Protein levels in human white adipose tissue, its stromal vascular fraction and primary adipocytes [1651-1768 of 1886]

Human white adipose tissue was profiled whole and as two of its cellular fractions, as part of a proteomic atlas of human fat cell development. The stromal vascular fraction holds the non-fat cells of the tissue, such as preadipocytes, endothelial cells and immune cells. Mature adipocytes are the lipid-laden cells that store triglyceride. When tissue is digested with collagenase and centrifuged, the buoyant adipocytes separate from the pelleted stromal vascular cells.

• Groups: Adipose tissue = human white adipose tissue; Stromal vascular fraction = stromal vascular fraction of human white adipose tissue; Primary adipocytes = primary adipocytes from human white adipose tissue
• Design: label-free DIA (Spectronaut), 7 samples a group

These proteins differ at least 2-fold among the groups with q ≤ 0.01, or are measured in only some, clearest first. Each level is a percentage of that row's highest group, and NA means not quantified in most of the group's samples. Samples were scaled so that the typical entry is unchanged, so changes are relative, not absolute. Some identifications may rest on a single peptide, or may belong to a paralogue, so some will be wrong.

• cAMP-dependent protein kinase type I-alpha regulatory subunit (PRKAR1A): Adipose tissue = 72, Stromal vascular fraction = 100, Primary adipocytes = 47
• E3 ubiquitin-protein ligase BRE1A (RNF20): Adipose tissue = 100, Stromal vascular fraction = 42, Primary adipocytes = 70
• S-methyl-5'-thioadenosine phosphorylase (MTAP): Adipose tissue = 52, Stromal vascular fraction = 46, Primary adipocytes = 100
• Coronin-2B (CORO2B): Adipose tissue = 58, Stromal vascular fraction = 38, Primary adipocytes = 100
• Ras-related protein Rab-4A (RAB4A): Adipose tissue = 48, Stromal vascular fraction = 39, Primary adipocytes = 100
• NADPH-dependent 3-demethoxyubiquinone 3-hydroxylase, mitochondrial (COQ7): Adipose tissue = 73, Stromal vascular fraction = 47, Primary adipocytes = 100
• Inactive phospholipase C-like protein 2 (PLCL2): Adipose tissue = 100, Stromal vascular fraction = 42, Primary adipocytes = 78
• Dihydroorotate dehydrogenase (quinone), mitochondrial (DHODH): Adipose tissue = 51, Stromal vascular fraction = 39, Primary adipocytes = 100
• Protein FAM234A (FAM234A): Adipose tissue = 73, Stromal vascular fraction = 44, Primary adipocytes = 100
• UV radiation resistance-associated gene protein (UVRAG): Adipose tissue = 100, Stromal vascular fraction = 74, Primary adipocytes = 41
• Peptidyl-prolyl cis-trans isomerase FKBP2 (FKBP2): Adipose tissue = 50, Stromal vascular fraction = 57, Primary adipocytes = 100
• Monocyte differentiation antigen CD14 (CD14): Adipose tissue = 82, Stromal vascular fraction = 100, Primary adipocytes = 44
• Centrosomal protein of 170 kDa (CEP170): Adipose tissue = 61, Stromal vascular fraction = 100, Primary adipocytes = 40
• Transforming acidic coiled-coil-containing protein 2 (TACC2): Adipose tissue = 78, Stromal vascular fraction = 48, Primary adipocytes = 100
• Nicotinamide phosphoribosyltransferase (NAMPT): Adipose tissue = 54, Stromal vascular fraction = 100, Primary adipocytes = 47
• Cytochrome c oxidase copper chaperone (COX17): Adipose tissue = 86, Stromal vascular fraction = 47, Primary adipocytes = 100
• Copper homeostasis protein cutC homolog (CUTC): Adipose tissue = 45, Stromal vascular fraction = 82, Primary adipocytes = 100
• Transmembrane protein 120A (TMEM120A): Adipose tissue = 46, Stromal vascular fraction = 41, Primary adipocytes = 100
• Nucleoside diphosphate kinase B (NME2): Adipose tissue = 78, Stromal vascular fraction = 50, Primary adipocytes = 100
• Fructose-1,6-bisphosphatase 1 (FBP1): Adipose tissue = 41, Stromal vascular fraction = 100, Primary adipocytes = 96
• Coiled-coil domain-containing protein 92 (CCDC92): Adipose tissue = 44, Stromal vascular fraction = 53, Primary adipocytes = 100
• Annexin A13 (ANXA13): Adipose tissue = 100, Stromal vascular fraction = 43, Primary adipocytes = 47
• Nuclear pore complex protein Nup98-Nup96 (NUP98): Adipose tissue = 62, Stromal vascular fraction = 100, Primary adipocytes = 42
• Echinoderm microtubule-associated protein-like 2 (EML2): Adipose tissue = 88, Stromal vascular fraction = 48, Primary adipocytes = 100
• FGGY carbohydrate kinase domain-containing protein (FGGY): Adipose tissue = 42, Stromal vascular fraction = NA, Primary adipocytes = 100
• Membrane cofactor protein (CD46): Adipose tissue = 66, Stromal vascular fraction = 50, Primary adipocytes = 100
• Large ribosomal subunit protein eL36 (RPL36): Adipose tissue = 42, Stromal vascular fraction = 62, Primary adipocytes = 100
• Zinc finger C3HC-type protein 1 (ZC3HC1): Adipose tissue = 80, Stromal vascular fraction = 100, Primary adipocytes = 47
• Glycerol kinase (GK): Adipose tissue = 43, Stromal vascular fraction = 100, Primary adipocytes = 65
• Prostaglandin G/H synthase 1 (PTGS1): Adipose tissue = 47, Stromal vascular fraction = 100, Primary adipocytes = NA
• HLA class I histocompatibility antigen, alpha chain F (HLA-F): Adipose tissue = 100, Stromal vascular fraction = 69, Primary adipocytes = 46
• Ceruloplasmin (CP): Adipose tissue = 65, Stromal vascular fraction = 49, Primary adipocytes = 100
• Ferrochelatase, mitochondrial (FECH): Adipose tissue = 47, Stromal vascular fraction = 69, Primary adipocytes = 100
• Large ribosomal subunit protein mL48 (MRPL48): Adipose tissue = 44, Stromal vascular fraction = 62, Primary adipocytes = 100
• Protein S100-A4 (S100A4): Adipose tissue = 44, Stromal vascular fraction = 100, Primary adipocytes = 49
• Guanine nucleotide-binding protein subunit alpha-12 (GNA12): Adipose tissue = NA, Stromal vascular fraction = 45, Primary adipocytes = 100
• Alcohol dehydrogenase 1C (ADH1C): Adipose tissue = 62, Stromal vascular fraction = 46, Primary adipocytes = 100
• Ras GTPase-activating-like protein IQGAP2 (IQGAP2): Adipose tissue = 44, Stromal vascular fraction = 100, Primary adipocytes = 66
• FHF complex subunit HOOK interacting protein 2A (FHIP2A): Adipose tissue = 100, Stromal vascular fraction = 49, Primary adipocytes = 77
• AH receptor-interacting protein (AIP): Adipose tissue = 59, Stromal vascular fraction = 100, Primary adipocytes = 48
• MAP/microtubule affinity-regulating kinase 3 (MARK3): Adipose tissue = 50, Stromal vascular fraction = 51, Primary adipocytes = 100
• Luc7-like protein 3 (LUC7L3): Adipose tissue = 48, Stromal vascular fraction = 100, Primary adipocytes = NA
• GTP-binding protein 1 (GTPBP1): Adipose tissue = 58, Stromal vascular fraction = 100, Primary adipocytes = 50
• Alpha-hemoglobin-stabilizing protein (AHSP): Adipose tissue = 100, Stromal vascular fraction = 21, Primary adipocytes = NA
• UBX domain-containing protein 7 (UBXN7): Adipose tissue = 100, Stromal vascular fraction = 31, Primary adipocytes = NA
• GDP-mannose 4,6 dehydratase (GMDS): Adipose tissue = 58, Stromal vascular fraction = 100, Primary adipocytes = 49
• Nuclear pore complex protein Nup214 (NUP214): Adipose tissue = 92, Stromal vascular fraction = 100, Primary adipocytes = 48
• Branched-chain alpha-ketoacid dehydrogenase kinase (BCKDK): Adipose tissue = NA, Stromal vascular fraction = 50, Primary adipocytes = 100
• Peroxisomal membrane protein 11B (PEX11B): Adipose tissue = 48, Stromal vascular fraction = 100, Primary adipocytes = 75
• Large ribosomal subunit protein uL14 (RPL23): Adipose tissue = 83, Stromal vascular fraction = 100, Primary adipocytes = 44
• Alpha-N-acetylglucosaminidase (NAGLU): Adipose tissue = 52, Stromal vascular fraction = 100, Primary adipocytes = 45
• Integrator complex assembly factor BRAT1 (BRAT1): Adipose tissue = 67, Stromal vascular fraction = 43, Primary adipocytes = 100
• Ras GTPase-activating protein 4B (RASA4B/RASA4): Adipose tissue = 100, Stromal vascular fraction = 46, Primary adipocytes = NA
• Phospholipid phosphatase 1 (PLPP1): Adipose tissue = 100, Stromal vascular fraction = 49, Primary adipocytes = 96
• NADH dehydrogenase [ubiquinone] 1 beta subcomplex subunit 3 (NDUFB3): Adipose tissue = 58, Stromal vascular fraction = 48, Primary adipocytes = 100
• Amyloid beta precursor like protein 2 (APLP2): Adipose tissue = 100, Stromal vascular fraction = 50, Primary adipocytes = 95
• Kalirin (KALRN): Adipose tissue = 88, Stromal vascular fraction = 50, Primary adipocytes = 100
• Eukaryotic translation initiation factor 1b (EIF1B): Adipose tissue = 49, Stromal vascular fraction = 57, Primary adipocytes = 100
• Oxidation resistance protein 1 (OXR1): Adipose tissue = 73, Stromal vascular fraction = 47, Primary adipocytes = 100
• Reticulocalbin-3 (RCN3): Adipose tissue = 54, Stromal vascular fraction = 100, Primary adipocytes = 48
• Retinol-binding protein 4 (RBP4): Adipose tissue = 90, Stromal vascular fraction = 49, Primary adipocytes = 100
• Copine-1 (CPNE1): Adipose tissue = 47, Stromal vascular fraction = 100, Primary adipocytes = 61
• Collectin-12 (COLEC12): Adipose tissue = 49, Stromal vascular fraction = 100, Primary adipocytes = NA
• Alpha-ketoglutarate dehydrogenase component 4 (KGD4): Adipose tissue = 100, Stromal vascular fraction = 85, Primary adipocytes = 50
• PHD finger-like domain-containing protein 5A (PHF5A): Adipose tissue = 78, Stromal vascular fraction = 100, Primary adipocytes = 47
• G-protein coupled receptor-associated protein LMBRD2 (LMBRD2): Adipose tissue = 65, Stromal vascular fraction = 49, Primary adipocytes = 100
• DNA repair protein XRCC1 (XRCC1): Adipose tissue = 50, Stromal vascular fraction = 100, Primary adipocytes = NA
• NPC intracellular cholesterol transporter 1 (NPC1): Adipose tissue = 45, Stromal vascular fraction = 75, Primary adipocytes = 100
• RNA cytosine C(5)-methyltransferase NSUN2 (NSUN2): Adipose tissue = 63, Stromal vascular fraction = 100, Primary adipocytes = 47
• Serine/threonine-protein kinase TAO3 (TAOK3): Adipose tissue = 52, Stromal vascular fraction = 100, Primary adipocytes = 48
• Ribosomal L1 domain-containing protein 1 (RSL1D1): Adipose tissue = 100, Stromal vascular fraction = 97, Primary adipocytes = 50
• Lysosome-associated membrane glycoprotein 2 (LAMP2): Adipose tissue = 59, Stromal vascular fraction = 100, Primary adipocytes = 49
• Vesicle-associated membrane protein 5 (VAMP5): Adipose tissue = 100, Stromal vascular fraction = 93, Primary adipocytes = 50
• Stomatin (STOM): Adipose tissue = 57, Stromal vascular fraction = 100, Primary adipocytes = 48
• Thiol S-methyltransferase TMT1A (TMT1A): Adipose tissue = 44, Stromal vascular fraction = 84, Primary adipocytes = 100
• Peroxisomal ATPase PEX1 (PEX1): Adipose tissue = 78, Stromal vascular fraction = 100, Primary adipocytes = 46
• Coiled-coil and C2 domain-containing protein 1B (CC2D1B): Adipose tissue = 68, Stromal vascular fraction = 46, Primary adipocytes = 100
• Guanine nucleotide-binding protein subunit beta-4 (GNB4): Adipose tissue = 55, Stromal vascular fraction = 100, Primary adipocytes = NA
• Macrophage-capping protein (CAPG): Adipose tissue = 48, Stromal vascular fraction = 94, Primary adipocytes = 100
• ATP-dependent zinc metalloprotease YME1L1 (YME1L1): Adipose tissue = 79, Stromal vascular fraction = 48, Primary adipocytes = 100
• Aminoacyl tRNA synthase complex-interacting multifunctional protein 2 (AIMP2): Adipose tissue = 49, Stromal vascular fraction = 61, Primary adipocytes = 100
• ARF GTPase-activating protein GIT1 (GIT1): Adipose tissue = 49, Stromal vascular fraction = 100, Primary adipocytes = NA
• Serine/threonine-protein phosphatase 2A 65 kDa regulatory subunit A beta isoform (PPP2R1B): Adipose tissue = 66, Stromal vascular fraction = 46, Primary adipocytes = 100
• N-acetylgalactosamine-6-sulfatase (GALNS): Adipose tissue = 50, Stromal vascular fraction = 52, Primary adipocytes = 100
• Homeobox protein cut-like 1 (CUX1): Adipose tissue = NA, Stromal vascular fraction = 46, Primary adipocytes = 100
• Malonyl-CoA decarboxylase, mitochondrial (MLYCD): Adipose tissue = 69, Stromal vascular fraction = 49, Primary adipocytes = 100
• Protein FAM8A1 (FAM8A1): Adipose tissue = 100, Stromal vascular fraction = 50, Primary adipocytes = NA
• Mitochondrial thiamine pyrophosphate carrier (SLC25A19): Adipose tissue = NA, Stromal vascular fraction = 49, Primary adipocytes = 100
• Low molecular weight phosphotyrosine protein phosphatase (ACP1): Adipose tissue = 90, Stromal vascular fraction = 100, Primary adipocytes = 46
• Chloride intracellular channel protein 4 (CLIC4): Adipose tissue = 98, Stromal vascular fraction = 100, Primary adipocytes = 49
• Complement component C9 (C9): Adipose tissue = 100, Stromal vascular fraction = 48, Primary adipocytes = NA
• PRA1 family protein 3 (ARL6IP5): Adipose tissue = 54, Stromal vascular fraction = 48, Primary adipocytes = 100
• Vacuolar protein sorting-associated protein 4A (VPS4A): Adipose tissue = 100, Stromal vascular fraction = 49, Primary adipocytes = 77
• Fragile X messenger ribonucleoprotein 1 (FMR1): Adipose tissue = 83, Stromal vascular fraction = 100, Primary adipocytes = 48
• CD109 antigen (CD109): Adipose tissue = 100, Stromal vascular fraction = 50, Primary adipocytes = NA
• Inositol polyphosphate 5-phosphatase OCRL (OCRL): Adipose tissue = 100, Stromal vascular fraction = 50, Primary adipocytes = 97
• Intercellular adhesion molecule 1 (ICAM1): Adipose tissue = 59, Stromal vascular fraction = 100, Primary adipocytes = NA
• COMM domain-containing protein 5 (COMMD5): Adipose tissue = 48, Stromal vascular fraction = 48, Primary adipocytes = 100
• ENSG00000254692 readthrough, Transmembrane 9 superfamily member (ENSG00000254692): Adipose tissue = 54, Stromal vascular fraction = 47, Primary adipocytes = 100
• Isoform of P63098, Calcineurin subunit B type 1 (PPP3R1): Adipose tissue = 79, Stromal vascular fraction = 100, Primary adipocytes = 49
• ADP-ribosylation factor 5 (ARF5): Adipose tissue = 50, Stromal vascular fraction = 58, Primary adipocytes = 100
• Calcium/calmodulin-dependent protein kinase type II subunit delta (CAMK2D): Adipose tissue = 63, Stromal vascular fraction = 100, Primary adipocytes = 50
• Choline/ethanolamine kinase (CHKB): Adipose tissue = 62, Stromal vascular fraction = 100, Primary adipocytes = 48
• Small ribosomal subunit protein uS12 (RPS23): Adipose tissue = 48, Stromal vascular fraction = 100, Primary adipocytes = 53
• Reticulocalbin-2 (RCN2): Adipose tissue = 100, Stromal vascular fraction = 48, Primary adipocytes = 73
• NAD(P)H oxidoreductase RTN4IP1, mitochondrial (RTN4IP1): Adipose tissue = 96, Stromal vascular fraction = 50, Primary adipocytes = 100
• GEM-interacting protein (GMIP): Adipose tissue = 55, Stromal vascular fraction = 100, Primary adipocytes = NA
• Acidic leucine-rich nuclear phosphoprotein 32 family member E (ANP32E): Adipose tissue = 49, Stromal vascular fraction = 100, Primary adipocytes = NA
• Integrin alpha-X (ITGAX): Adipose tissue = 44, Stromal vascular fraction = 100, Primary adipocytes = NA
• Calponin-1 (CNN1): Adipose tissue = 100, Stromal vascular fraction = 54, Primary adipocytes = NA
• Synaptojanin-1 (SYNJ1): Adipose tissue = 36, Stromal vascular fraction = 100, Primary adipocytes = NA
• Sushi domain-containing protein 2 (SUSD2): Adipose tissue = 100, Stromal vascular fraction = 46, Primary adipocytes = NA
• Inter-alpha-trypsin inhibitor heavy chain H1 (ITIH1): Adipose tissue = 52, Stromal vascular fraction = 100, Primary adipocytes = NA
• Latent-transforming growth factor beta-binding protein 4 (LTBP4): Adipose tissue = 100, Stromal vascular fraction = 52, Primary adipocytes = NA
• Pro-interleukin-16 (IL16): Adipose tissue = 51, Stromal vascular fraction = 100, Primary adipocytes = NA
• Low affinity immunoglobulin gamma Fc region receptor II-b (FCGR2B): Adipose tissue = 54, Stromal vascular fraction = 100, Primary adipocytes = NA
• Glutamine-dependent NAD(+) synthetase (NADSYN1): Adipose tissue = 100, Stromal vascular fraction = 45, Primary adipocytes = NA
• Prenylated Rab acceptor protein 1 (RABAC1): Adipose tissue = 58, Stromal vascular fraction = 100, Primary adipocytes = NA